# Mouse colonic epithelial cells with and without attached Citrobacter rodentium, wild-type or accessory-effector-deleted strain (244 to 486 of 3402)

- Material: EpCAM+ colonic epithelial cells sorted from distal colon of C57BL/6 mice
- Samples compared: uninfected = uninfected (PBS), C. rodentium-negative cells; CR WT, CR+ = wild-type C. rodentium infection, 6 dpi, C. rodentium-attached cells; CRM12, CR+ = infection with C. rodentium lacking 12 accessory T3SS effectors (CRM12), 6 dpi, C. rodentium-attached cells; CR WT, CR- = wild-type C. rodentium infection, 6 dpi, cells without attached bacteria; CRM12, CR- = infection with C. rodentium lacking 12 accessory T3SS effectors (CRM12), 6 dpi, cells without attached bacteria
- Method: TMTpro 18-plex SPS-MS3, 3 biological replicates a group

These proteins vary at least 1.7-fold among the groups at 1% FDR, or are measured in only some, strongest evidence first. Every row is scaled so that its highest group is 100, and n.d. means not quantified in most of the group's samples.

| Gene name | Protein | Matched species | uninfected | CR WT, CR+ | CRM12, CR+ | CR WT, CR- | CRM12, CR- |
| --- | --- | --- | --- | --- | --- | --- | --- |
| hisJ | Histidine ABC transporter, substrate-binding periplasmic protein | Citrobacter rodentium | n.d. | 100 | 20 | n.d. | n.d. |
| Lasp1 | LIM and SH3 domain protein 1 | Mus musculus | 100 | 30 | 36 | 25 | 32 |
| adhC | S-(hydroxymethyl)glutathione dehydrogenase | Citrobacter rodentium | n.d. | 100 | 26 | n.d. | n.d. |
| otsA | Trehalose-6-phosphate synthase | Citrobacter rodentium | n.d. | 100 | 27 | n.d. | n.d. |
| Phlpp2 | PH domain leucine-rich repeat-containing protein phosphatase 2 | Mus musculus | 100 | 27 | 32 | 25 | 36 |
| ROD_17311 | Protein yciN | Citrobacter rodentium | n.d. | 100 | 19 | n.d. | n.d. |
| Gcnt4 | Beta-1,3-galactosyl-O-glycosyl-glycoprotein beta-1,6-N-acetylglucosaminyltransferase 4 | Mus musculus | 24 | 100 | 81 | 95 | 71 |
| Gnl2 | Nucleolar GTP-binding protein 2 | Mus musculus | 26 | 44 | 47 | 100 | 74 |
| mtlD | Mannitol-1-phosphate 5-dehydrogenase | Citrobacter rodentium | n.d. | 100 | 21 | n.d. | n.d. |
| Cyp2s1 | Cytochrome P450 2S1 | Mus musculus | 100 | 32 | 43 | 26 | 38 |
| ROD_35701 | Putative monooxygenase | Citrobacter rodentium | n.d. | 100 | 22 | n.d. | n.d. |
| Fer1l4 | Fer-1-like protein 4 | Mus musculus | 27 | 100 | 89 | 70 | 62 |
| pgl | 6-phosphogluconolactonase | Citrobacter rodentium | n.d. | 100 | 24 | n.d. | n.d. |
| Aqp8 | Aquaporin-8 | Mus musculus | 100 | 48 | 76 | 21 | 33 |
| cspE | Cold shock-like protein | Citrobacter rodentium | n.d. | 100 | 25 | n.d. | n.d. |
| dppA | Dipeptide ABC transporter, substrate-binding protein | Citrobacter rodentium | n.d. | 100 | 21 | n.d. | n.d. |
| ROD_26961 | UPF0304 protein ROD_26961 | Citrobacter rodentium | n.d. | 100 | 22 | n.d. | n.d. |
| Samhd1 | Deoxynucleoside triphosphate triphosphohydrolase SAMHD1 | Mus musculus | 100 | 52 | 42 | 29 | 26 |
| ROD_13291 | Putative phosphatase | Citrobacter rodentium | n.d. | 100 | 25 | n.d. | n.d. |
| Abat | 4-aminobutyrate aminotransferase, mitochondrial | Mus musculus | 100 | 29 | 36 | 23 | 29 |
| Nfkbiz | NF-kappa-B inhibitor zeta | Mus musculus | 24 | 100 | 81 | 79 | 70 |
| Gsto1 | Glutathione S-transferase omega-1 | Mus musculus | 100 | 23 | 27 | 40 | 43 |
| rbsB | D-ribose ABC transporter, substrate-binding protein | Citrobacter rodentium | n.d. | 100 | 19 | n.d. | n.d. |
| rplY | 50S ribosomal protein L25 | Citrobacter rodentium | n.d. | 100 | 25 | n.d. | n.d. |
| Ggh | Gamma-glutamyl hydrolase | Mus musculus | 100 | 29 | 38 | 25 | 35 |
| ompR | Two-component response regulator | Citrobacter rodentium | n.d. | 100 | 23 | n.d. | n.d. |
| Pip5k1b | Phosphatidylinositol 4-phosphate 5-kinase type-1 beta | Mus musculus | 100 | 28 | 31 | 30 | 39 |
| entE | Enterobactin synthetase component E | Citrobacter rodentium | n.d. | 100 | 22 | n.d. | n.d. |
| sitB | Iron ABC transporter, ATP-binding protein | Citrobacter rodentium | n.d. | 100 | 23 | n.d. | n.d. |
| entA | 2,3-dihydro-2,3-dihydroxybenzoate dehydrogenase | Citrobacter rodentium | n.d. | 100 | 21 | n.d. | n.d. |
| Gng2 | Guanine nucleotide-binding protein G(I)/G(S)/G(O) subunit gamma-2 | Mus musculus | 25 | 78 | 70 | 98 | 100 |
| Il4r | Interleukin-4 receptor subunit alpha | Mus musculus | 26 | 94 | 67 | 100 | 75 |
| Ppp3r1 | Calcineurin subunit B type 1 | Mus musculus | 100 | 27 | 34 | 37 | 42 |
| Wrn | Bifunctional 3'-5' exonuclease/ATP-dependent helicase WRN | Mus musculus | 15 | 68 | 58 | 100 | 82 |
| Bnip5 | Protein BNIP5 | Mus musculus | 100 | 66 | 68 | 25 | 41 |
| ROD_31431 | Peptidoglycan-binding protein LysM | Citrobacter rodentium | n.d. | 100 | 20 | n.d. | n.d. |
| glnH | Glutamine ABC transporter, substrate-binding protein | Citrobacter rodentium | n.d. | 100 | 21 | n.d. | n.d. |
| Serpinb6 | Serpin B6 | Mus musculus | 100 | 25 | 29 | 44 | 47 |
| Lamc2 | Laminin subunit gamma-2 | Mus musculus | 27 | 98 | 100 | 48 | 48 |
| metJ | Met repressor | Citrobacter rodentium | n.d. | 100 | 25 | n.d. | n.d. |
| ddlB | D-alanine--D-alanine ligase | Citrobacter rodentium | n.d. | 100 | 26 | n.d. | n.d. |
| ROD_08351 | ABC transporter, substrate-binding protein | Citrobacter rodentium | n.d. | 100 | 23 | n.d. | n.d. |
| crp | cAMP-activated global transcriptional regulator CRP | Citrobacter rodentium | n.d. | 100 | 21 | n.d. | n.d. |
| Nle1 | Notchless protein homolog 1 | Mus musculus | 24 | 48 | 49 | 100 | 74 |
| ROD_12691 | Putative serine protein kinase | Citrobacter rodentium | n.d. | 100 | 24 | n.d. | n.d. |
| deoB | Phosphopentomutase | Citrobacter rodentium | n.d. | 100 | 21 | n.d. | n.d. |
| ROD_10721 | Iron uptake system component EfeO | Citrobacter rodentium | n.d. | 100 | 20 | n.d. | n.d. |
| ompA | Outer membrane protein A | Citrobacter rodentium | n.d. | 100 | 23 | n.d. | n.d. |
| Krr1 | KRR1 small subunit processome component homolog | Mus musculus | 25 | 48 | 53 | 100 | 88 |
| Mep1a | Meprin A subunit alpha | Mus musculus | 100 | 37 | 44 | 26 | 36 |
| livJ | Leu/ile/val ABC transporter, substrate-binding protein | Citrobacter rodentium | n.d. | 100 | 20 | n.d. | n.d. |
| Ddx21 | Nucleolar RNA helicase 2 | Mus musculus | 27 | 56 | 56 | 100 | 80 |
| ROD_11651 | Putative nucleotide-binding protein | Citrobacter rodentium | n.d. | 100 | 23 | n.d. | n.d. |
| phoB | Phosphate regulon transcriptional regulatory protein PhoB | Citrobacter rodentium | n.d. | 100 | 18 | n.d. | n.d. |
| Ptgr2 | Prostaglandin reductase 2 | Mus musculus | 100 | 23 | 25 | 36 | 47 |
| ROD_40201 | Putative NADPH-dependent FMN reductase | Citrobacter rodentium | n.d. | 100 | 20 | n.d. | n.d. |
| adk | Adenylate kinase | Citrobacter rodentium | n.d. | 100 | 22 | n.d. | n.d. |
| ilvE | Branched-chain-amino-acid aminotransferase | Citrobacter rodentium | n.d. | 100 | 24 | n.d. | n.d. |
| manA | Mannose-6-phosphate isomerase | Citrobacter rodentium | n.d. | 100 | 22 | n.d. | n.d. |
| nadC | nicotinate-nucleotide diphosphorylase (carboxylating) | Citrobacter rodentium | n.d. | 100 | 22 | n.d. | n.d. |
| Rap2a | Ras-related protein Rap-2a | Mus musculus | 100 | 27 | 36 | 28 | 37 |
| gloA | Lactoylglutathione lyase | Citrobacter rodentium | n.d. | 100 | 21 | n.d. | n.d. |
| sitA | Iron ABC transporter, substrate-binding protein | Citrobacter rodentium | n.d. | 100 | 17 | n.d. | n.d. |
| metE | 5-methyltetrahydropteroyltriglutamate--homocysteine methyltransferase | Citrobacter rodentium | n.d. | 100 | 20 | n.d. | n.d. |
| Fdft1 | Squalene synthase | Mus musculus | 24 | 100 | 85 | 72 | 66 |
| Slc10a2 | Ileal sodium/bile acid cotransporter | Mus musculus | 19 | 100 | 77 | 26 | 24 |
| sbp | Sulfate-binding protein (Sulfate starvation-induced protein 2) | Citrobacter rodentium | n.d. | 100 | 22 | n.d. | n.d. |
| nusB | Transcription antitermination protein NusB | Citrobacter rodentium | n.d. | 100 | 24 | n.d. | n.d. |
| Sts | Steryl-sulfatase | Mus musculus | 100 | 34 | 38 | 26 | 33 |
| hmpA | Flavohemoprotein | Citrobacter rodentium | n.d. | 100 | 22 | n.d. | n.d. |
| tpiA | Triosephosphate isomerase | Citrobacter rodentium | n.d. | 100 | 23 | n.d. | n.d. |
| H6pd | GDH/6PGL endoplasmic bifunctional protein | Mus musculus | 29 | 96 | 80 | 100 | 94 |
| gpmA | 2,3-bisphosphoglycerate-dependent phosphoglycerate mutase | Citrobacter rodentium | n.d. | 100 | 21 | n.d. | n.d. |
| eco | Ecotin | Citrobacter rodentium | n.d. | 100 | 24 | n.d. | n.d. |
| Wdr62 | WD repeat-containing protein 62 | Mus musculus | 25 | 78 | 57 | 100 | 85 |
| spy | Spheroplast protein Y | Citrobacter rodentium | n.d. | 100 | 20 | n.d. | n.d. |
| Rhoc | Rho-related GTP-binding protein RhoC | Mus musculus | 100 | 57 | 59 | 25 | 37 |
| Gsn | Gelsolin | Mus musculus | 100 | 28 | 31 | 31 | 39 |
| Bop1 | Ribosome biogenesis protein BOP1 | Mus musculus | 27 | 49 | 49 | 100 | 80 |
| ilvG | Acetolactate synthase | Citrobacter rodentium | n.d. | 100 | 26 | n.d. | n.d. |
| Lta4h | Leukotriene A-4 hydrolase | Mus musculus | 100 | 25 | 27 | 51 | 47 |
| ROD_22441 | ABC transporter, substrate-binding protein | Citrobacter rodentium | n.d. | 100 | 21 | n.d. | n.d. |
| cysP | Thiosulphate ABC transporter, substrate-binding protein | Citrobacter rodentium | n.d. | 100 | 24 | n.d. | n.d. |
| glyA | Serine hydroxymethyltransferase | Citrobacter rodentium | n.d. | 100 | 23 | n.d. | n.d. |
| aroK | Shikimate kinase 1 | Citrobacter rodentium | n.d. | 100 | 25 | n.d. | n.d. |
| modF | Putative molybdenum transport ATP-binding protein (Photorepair protein PhrA) | Citrobacter rodentium | n.d. | 100 | 25 | n.d. | n.d. |
| Spry4 | Protein sprouty homolog 4 | Mus musculus | 26 | 98 | 100 | 78 | 75 |
| Sult1a1 | Sulfotransferase 1A1 | Mus musculus | 100 | 21 | 28 | 26 | 34 |
| phoU | Phosphate-specific transport system accessory protein PhoU | Citrobacter rodentium | n.d. | 100 | 26 | n.d. | n.d. |
| dcp | Dipeptidyl carboxypeptidase II | Citrobacter rodentium | n.d. | 100 | 21 | n.d. | n.d. |
| Rrp15 | RRP15-like protein | Mus musculus | 26 | 48 | 56 | 100 | 84 |
| uspA | Universal stress protein | Citrobacter rodentium | n.d. | 100 | 23 | n.d. | n.d. |
| arcA | Aerobic respiration control protein | Citrobacter rodentium | n.d. | 100 | 23 | n.d. | n.d. |
| xthA | Exodeoxyribonuclease III | Citrobacter rodentium | n.d. | 100 | 21 | n.d. | n.d. |
| Pbld2 | Phenazine biosynthesis-like domain-containing protein 2 | Mus musculus | 100 | 26 | 33 | 28 | 40 |
| pgk | Phosphoglycerate kinase | Citrobacter rodentium | n.d. | 100 | 23 | n.d. | n.d. |
| Ddx18 | ATP-dependent RNA helicase DDX18 | Mus musculus | 26 | 47 | 53 | 100 | 82 |
| Nsa2 | Ribosome biogenesis protein NSA2 homolog | Mus musculus | 23 | 36 | 43 | 100 | 72 |
| rplM | 50S ribosomal protein L13 | Citrobacter rodentium | n.d. | 100 | 23 | n.d. | n.d. |
| Lss | Lanosterol synthase | Mus musculus | 28 | 100 | 90 | 96 | 89 |
| acnB | Aconitate hydratase B | Citrobacter rodentium | n.d. | 100 | 23 | n.d. | n.d. |
| dsbA | Thiol:disulfide interchange protein | Citrobacter rodentium | n.d. | 100 | 21 | n.d. | n.d. |
| Vtn | Vitronectin | Mus musculus | 43 | 100 | 67 | 30 | 23 |
| ROD_07741 | Putative phosphatidylethanolamine-binding protein | Citrobacter rodentium | n.d. | 100 | 24 | n.d. | n.d. |
| Rsl24d1 | Probable ribosome biogenesis protein RLP24 | Mus musculus | 25 | 52 | 59 | 100 | 81 |
| upp | Uracil phosphoribosyltransferase | Citrobacter rodentium | n.d. | 100 | 24 | n.d. | n.d. |
| rbfA | Ribosome-binding factor A | Citrobacter rodentium | n.d. | 100 | 23 | n.d. | n.d. |
| Themis3 | Protein THEMIS3 | Mus musculus | 100 | 30 | 29 | 27 | 35 |
| Pkm | Pyruvate kinase PKM | Mus musculus | 100 | 25 | 26 | 33 | 38 |
| slyA | Transcriptional regulator SlyA | Citrobacter rodentium | n.d. | 100 | 25 | n.d. | n.d. |
| Sult1b1 | Sulfotransferase 1B1 | Mus musculus | 100 | 25 | 25 | 27 | 29 |
| ROD_39821 | UPF0438 protein YifE | Citrobacter rodentium | n.d. | 100 | 22 | n.d. | n.d. |
| Rrs1 | Ribosome biogenesis regulatory protein homolog | Mus musculus | 23 | 45 | 49 | 100 | 76 |
| tauD | Alpha-ketoglutarate-dependent taurine dioxygenase | Citrobacter rodentium | n.d. | 100 | 24 | n.d. | n.d. |
| Got1 | Aspartate aminotransferase, cytoplasmic | Mus musculus | 100 | 20 | 23 | 34 | 42 |
| tktB | Transketolase | Citrobacter rodentium | n.d. | 100 | 19 | n.d. | n.d. |
| Baz1a | Bromodomain adjacent to zinc finger domain protein 1A | Mus musculus | 31 | 72 | 73 | 100 | 77 |
| Igf2bp2 | Insulin-like growth factor 2 mRNA-binding protein 2 | Mus musculus | 100 | 26 | 27 | 37 | 43 |
| ROD_32951 | UPF0307 protein ROD_32951 | Citrobacter rodentium | n.d. | 100 | 22 | n.d. | n.d. |
| Ces2a | Pyrethroid hydrolase Ces2a | Mus musculus | 100 | 43 | 50 | 30 | 42 |
| rplI | 50S ribosomal protein L9 | Citrobacter rodentium | n.d. | 100 | 25 | n.d. | n.d. |
| fbp | Fructose-1,6-bisphosphatase class 1 | Citrobacter rodentium | n.d. | 100 | 24 | n.d. | n.d. |
| Pip4k2c | Phosphatidylinositol 5-phosphate 4-kinase type-2 gamma | Mus musculus | 100 | 23 | 24 | 38 | 36 |
| Itpkc | Inositol-trisphosphate 3-kinase C | Mus musculus | 100 | 25 | 27 | 39 | 43 |
| oppA | Oligopeptide ABC transporter, substrate-binding protein | Citrobacter rodentium | n.d. | 100 | 24 | n.d. | n.d. |
| rpmD | 50S ribosomal protein L30 | Citrobacter rodentium | n.d. | 100 | 23 | n.d. | n.d. |
| Rpl7l1 | Large ribosomal subunit protein uL30-like 1 | Mus musculus | 26 | 39 | 44 | 100 | 71 |
| serC | Phosphoserine aminotransferase | Citrobacter rodentium | n.d. | 100 | 24 | n.d. | n.d. |
| mdoG | Glucans biosynthesis protein G | Citrobacter rodentium | n.d. | 100 | 23 | n.d. | n.d. |
| Ppan | Suppressor of SWI4 1 homolog | Mus musculus | 27 | 46 | 51 | 100 | 82 |
| Pdcd11 | Protein RRP5 homolog | Mus musculus | 26 | 40 | 48 | 100 | 78 |
| thrS | Threonine--tRNA ligase | Citrobacter rodentium | n.d. | 100 | 29 | n.d. | n.d. |
| dapA | 4-hydroxy-tetrahydrodipicolinate synthase | Citrobacter rodentium | n.d. | 100 | 26 | n.d. | n.d. |
| Bysl | Bystin | Mus musculus | 26 | 44 | 51 | 100 | 93 |
| ROD_50251 | Probable Fe(2+)-trafficking protein | Citrobacter rodentium | n.d. | 100 | 23 | n.d. | n.d. |
| ROD_14161 | Glutaredoxin | Citrobacter rodentium | n.d. | 100 | 23 | n.d. | n.d. |
| Trpv3 | Transient receptor potential cation channel subfamily V member 3 | Mus musculus | 100 | 46 | 46 | 25 | 37 |
| Pycr3 | Pyrroline-5-carboxylate reductase 3 | Mus musculus | 100 | 24 | 30 | 47 | 48 |
| Cyp51a1 | Lanosterol 14-alpha demethylase | Mus musculus | 27 | 100 | 88 | 90 | 75 |
| ROD_13891 | Putative periplasmic solute-binding protein | Citrobacter rodentium | n.d. | 100 | 24 | n.d. | n.d. |
| metB | Cystathionine gamma-synthase | Citrobacter rodentium | n.d. | 100 | 24 | n.d. | n.d. |
| bfr | Bacterioferritin | Citrobacter rodentium | n.d. | 100 | 24 | n.d. | n.d. |
| maeB | NADP-dependent malic enzyme | Citrobacter rodentium | n.d. | 100 | 24 | n.d. | n.d. |
| argS | Arginine--tRNA ligase | Citrobacter rodentium | n.d. | 100 | 27 | n.d. | n.d. |
| Niban1 | Protein Niban 1 | Mus musculus | 100 | 40 | 46 | 30 | 35 |
| artI | Arginine ABC transporter, substrate-binding protein | Citrobacter rodentium | n.d. | 100 | 24 | n.d. | n.d. |
| pfkA | ATP-dependent 6-phosphofructokinase | Citrobacter rodentium | n.d. | 100 | 26 | n.d. | n.d. |
| osmE | Osmotically inducible lipoprotein E | Citrobacter rodentium | n.d. | 100 | 30 | n.d. | n.d. |
| asnS | Asparagine--tRNA ligase | Citrobacter rodentium | n.d. | 100 | 25 | n.d. | n.d. |
| cspC | Cold shock-like protein CspC | Citrobacter rodentium | n.d. | 100 | 22 | n.d. | n.d. |
| suhB | Inositol-1-monophosphatase | Citrobacter rodentium | n.d. | 100 | 24 | n.d. | n.d. |
| Akr1c13 | Aldo-keto reductase family 1 member C13 | Mus musculus | 100 | 26 | 26 | 47 | 45 |
| Plg | Plasminogen | Mus musculus | 56 | 100 | 65 | 32 | 27 |
| typA | 50S ribosomal subunit assembly factor BipA | Citrobacter rodentium | n.d. | 100 | 23 | n.d. | n.d. |
| ydfG | NADP-dependent L-serine/L-allo-threonine dehydrogenase | Citrobacter rodentium | n.d. | 100 | 23 | n.d. | n.d. |
| argT | Lysine-arginine-ornithine-binding periplasmic protein | Citrobacter rodentium | n.d. | 100 | 22 | n.d. | n.d. |
| icd | Isocitrate dehydrogenase | Citrobacter rodentium | n.d. | 100 | 23 | n.d. | n.d. |
| fabB | 3-oxoacyl-[acyl-carrier-protein] synthase I | Citrobacter rodentium | n.d. | 100 | 24 | n.d. | n.d. |
| proA | Gamma-glutamyl phosphate reductase | Citrobacter rodentium | n.d. | 100 | 24 | n.d. | n.d. |
| ptsH | Phosphocarrier protein HPr | Citrobacter rodentium | n.d. | 100 | 23 | n.d. | n.d. |
| ROD_14601 | Putative exported protein | Citrobacter rodentium | n.d. | 100 | 20 | n.d. | n.d. |
| thrC | Threonine synthase | Citrobacter rodentium | n.d. | 100 | 25 | n.d. | n.d. |
| pgi | Glucose-6-phosphate isomerase | Citrobacter rodentium | n.d. | 100 | 24 | n.d. | n.d. |
| gntY | Fe/S biogenesis protein NfuA | Citrobacter rodentium | n.d. | 100 | 21 | n.d. | n.d. |
| ruvA | Holliday junction ATP-dependent DNA helicase RuvA | Citrobacter rodentium | n.d. | 100 | 29 | n.d. | n.d. |
| crr | Glucose-specific PTS system EIIA component | Citrobacter rodentium | n.d. | 100 | 24 | n.d. | n.d. |
| Wdr74 | WD repeat-containing protein 74 | Mus musculus | 28 | 50 | 50 | 100 | 82 |
| Mcub | Calcium uniporter regulatory subunit MCUb, mitochondrial | Mus musculus | 23 | 100 | 76 | 99 | 74 |
| Ddx27 | Probable ATP-dependent RNA helicase DDX27 | Mus musculus | 26 | 42 | 45 | 100 | 81 |
| ppsA | Phosphoenolpyruvate synthase | Citrobacter rodentium | n.d. | 100 | 22 | n.d. | n.d. |
| Slc25a20 | Mitochondrial carnitine/acylcarnitine carrier protein | Mus musculus | 100 | 50 | 51 | 29 | 39 |
| kdpB | Potassium-transporting ATPase ATP-binding subunit | Citrobacter rodentium | n.d. | 100 | 26 | n.d. | n.d. |
| Ggact | Gamma-glutamylaminecyclotransferase | Mus musculus | 100 | 23 | 28 | 45 | 46 |
| Akr1a1 | Aldo-keto reductase family 1 member A1 | Mus musculus | 100 | 31 | 29 | 39 | 44 |
| dksA | RNA polymerase-binding transcription factor DksA | Citrobacter rodentium | n.d. | 100 | 22 | n.d. | n.d. |
| asnA | Aspartate--ammonia ligase | Citrobacter rodentium | n.d. | 100 | 23 | n.d. | n.d. |
| aspA | Aspartate ammonia-lyase | Citrobacter rodentium | n.d. | 100 | 25 | n.d. | n.d. |
| prfB | Peptide chain release factor 2 | Citrobacter rodentium | n.d. | 100 | 24 | n.d. | n.d. |
| rpsB | 30S ribosomal protein S2 | Citrobacter rodentium | n.d. | 100 | 26 | n.d. | n.d. |
| ROD_47072 | Hypothetical prophage protein | Citrobacter rodentium | n.d. | 100 | 24 | n.d. | n.d. |
| glnK | Nitrogen regulatory protein P-II | Citrobacter rodentium | n.d. | 100 | 22 | n.d. | n.d. |
| exbB | Biopolymer transport protein ExbB | Citrobacter rodentium | n.d. | 100 | 25 | n.d. | n.d. |
| Ybx2 | Y-box-binding protein 2 | Mus musculus | 100 | 25 | 26 | 37 | 45 |
| Naip2 | Baculoviral IAP repeat-containing protein 1b | Mus musculus | 100 | 21 | 48 | 51 | 54 |
| Slc7a1 | High affinity cationic amino acid transporter 1 | Mus musculus | 28 | 56 | 62 | 100 | 97 |
| ppiB | Peptidyl-prolyl cis-trans isomerase | Citrobacter rodentium | n.d. | 100 | 25 | n.d. | n.d. |
| ROD_31501 | Putative exported protein | Citrobacter rodentium | n.d. | 100 | 22 | n.d. | n.d. |
| Sardh | Sarcosine dehydrogenase, mitochondrial | Mus musculus | 100 | 38 | 46 | 26 | 40 |
| Steap1 | STEAP1 protein | Mus musculus | 23 | 31 | 39 | 100 | 65 |
| Bmp3 | Bone morphogenetic protein 3 | Mus musculus | 100 | 30 | 56 | 26 | 30 |
| glpQ | Glycerophosphoryl diester phosphodiesterase | Citrobacter rodentium | n.d. | 100 | 24 | n.d. | n.d. |
| trpR | Trp operon repressor | Citrobacter rodentium | n.d. | 100 | 25 | n.d. | n.d. |
| ftsY | Signal recognition particle receptor FtsY | Citrobacter rodentium | n.d. | 100 | 26 | n.d. | n.d. |
| slyD | Peptidyl-prolyl cis-trans isomerase | Citrobacter rodentium | n.d. | 100 | 22 | n.d. | n.d. |
| fabI | Enoyl-[acyl-carrier-protein] reductase | Citrobacter rodentium | n.d. | 100 | 26 | n.d. | n.d. |
| Acy3 | N-acyl-aromatic-L-amino acid amidohydrolase (carboxylate-forming) | Mus musculus | 100 | 22 | 31 | 33 | 34 |
| Nol6 | Nucleolar protein 6 | Mus musculus | 26 | 47 | 47 | 100 | 83 |
| Ddx24 | ATP-dependent RNA helicase DDX24 | Mus musculus | 27 | 50 | 48 | 100 | 78 |
| mog | Molybdopterin biosynthesis Mog protein | Citrobacter rodentium | n.d. | 100 | 27 | n.d. | n.d. |
| trpS | Tryptophan--tRNA ligase | Citrobacter rodentium | n.d. | 100 | 26 | n.d. | n.d. |
| Dcn | Decorin | Mus musculus | 82 | 100 | 93 | 28 | 31 |
| Gsdmc2 | Gasdermin-C2 | Mus musculus | 100 | 25 | 29 | 48 | 49 |
| Acap2 | Arf-GAP with coiled-coil, ANK repeat and PH domain-containing protein 2 | Mus musculus | 100 | 32 | 30 | 30 | 33 |
| ROD_04751 | UPF0234 protein ROD_04751 | Citrobacter rodentium | n.d. | 100 | 25 | n.d. | n.d. |
| ulaG | Probable L-ascorbate-6-phosphate lactonase (L ascorbate utilization protein G) | Citrobacter rodentium | n.d. | 100 | 19 | n.d. | n.d. |
| gltX | Glutamate--tRNA ligase | Citrobacter rodentium | n.d. | 100 | 25 | n.d. | n.d. |
| fruB | Multiphosphoryl transfer protein | Citrobacter rodentium | n.d. | 100 | 24 | n.d. | n.d. |
| Klhl24 | Kelch-like protein 24 | Mus musculus | 100 | 30 | 29 | 30 | 38 |
| pykF | Pyruvate kinase | Citrobacter rodentium | n.d. | 100 | 25 | n.d. | n.d. |
| Cnn1 | Calponin-1 | Mus musculus | 62 | 100 | 76 | 30 | 23 |
| lrp | Leucine-responsive regulatory protein | Citrobacter rodentium | n.d. | 100 | 24 | n.d. | n.d. |
| ROD_35281 | CopG family transcriptional regulator | Citrobacter rodentium | n.d. | 100 | 24 | n.d. | n.d. |
| Rrp12 | RRP12-like protein | Mus musculus | 28 | 48 | 53 | 100 | 80 |
| purL | Phosphoribosylformylglycinamidine synthase | Citrobacter rodentium | n.d. | 100 | 27 | n.d. | n.d. |
| talB | Transaldolase | Citrobacter rodentium | n.d. | 100 | 23 | n.d. | n.d. |
| Dnaja4 | DnaJ homolog subfamily A member 4 | Mus musculus | 100 | 33 | 40 | 29 | 37 |
| Map2k6 | Dual specificity mitogen-activated protein kinase kinase 6 | Mus musculus | 100 | 33 | 36 | 30 | 36 |
| fbaA | Fructose-bisphosphate aldolase | Citrobacter rodentium | n.d. | 100 | 24 | n.d. | n.d. |
| Gpatch4 | G patch domain-containing protein 4 | Mus musculus | 27 | 51 | 57 | 100 | 85 |
| Cmpk1 | UMP-CMP kinase | Mus musculus | 100 | 26 | 28 | 38 | 46 |
| cysS | Cysteine--tRNA ligase | Citrobacter rodentium | n.d. | 100 | 29 | n.d. | n.d. |
| Bag2 | BAG family molecular chaperone regulator 2 | Mus musculus | 28 | 44 | 42 | 100 | 71 |
| ompT | Protease 7 | Citrobacter rodentium | n.d. | 100 | 23 | n.d. | n.d. |
| Arf6 | ADP-ribosylation factor 6 | Mus musculus | 100 | 33 | 35 | 26 | 30 |
| ROD_19051 | Probable transcriptional regulatory protein ROD_19051 | Citrobacter rodentium | n.d. | 100 | 24 | n.d. | n.d. |
| sseA | Sulfurtransferase | Citrobacter rodentium | n.d. | 100 | 23 | n.d. | n.d. |
| Nop14 | Nucleolar protein 14 | Mus musculus | 29 | 43 | 48 | 100 | 84 |
| purA | Adenylosuccinate synthetase | Citrobacter rodentium | n.d. | 100 | 24 | n.d. | n.d. |
| hslO | 33 kDa chaperonin | Citrobacter rodentium | n.d. | 100 | 26 | n.d. | n.d. |
| sucD | Succinate--CoA ligase | Citrobacter rodentium | n.d. | 100 | 25 | n.d. | n.d. |
| cysK | Cysteine synthase | Citrobacter rodentium | n.d. | 100 | 22 | n.d. | n.d. |
| fliY | Cystine-binding periplasmic protein | Citrobacter rodentium | n.d. | 100 | 21 | n.d. | n.d. |
| Ddx54 | ATP-dependent RNA helicase DDX54 | Mus musculus | 28 | 48 | 52 | 100 | 85 |
| rpsU | 30S ribosomal protein S21 | Citrobacter rodentium | n.d. | 100 | 25 | n.d. | n.d. |
| ROD_23041 | GTP-binding protein | Citrobacter rodentium | n.d. | 100 | 23 | n.d. | n.d. |
| Trim62 | E3 ubiquitin-protein ligase TRIM62 | Mus musculus | 100 | 36 | 40 | 27 | 33 |
| kdsB | 3-deoxy-manno-octulosonate cytidylyltransferase | Citrobacter rodentium | n.d. | 100 | 23 | n.d. | n.d. |
| metL | Bifunctional aspartokinase/homoserine dehydrogenase | Citrobacter rodentium | n.d. | 100 | 25 | n.d. | n.d. |
| gnd | 6-phosphogluconate dehydrogenase, decarboxylating | Citrobacter rodentium | n.d. | 100 | 25 | n.d. | n.d. |
| Utp6 | U3 small nucleolar RNA-associated protein 6 homolog | Mus musculus | 27 | 41 | 50 | 100 | 77 |
| Kif4 | Chromosome-associated kinesin KIF4 | Mus musculus | 28 | 51 | 53 | 100 | 76 |
| groS | Co-chaperonin GroES | Citrobacter rodentium | n.d. | 100 | 24 | n.d. | n.d. |
| rpsS | 30S ribosomal protein S19 | Citrobacter rodentium | n.d. | 100 | 24 | n.d. | n.d. |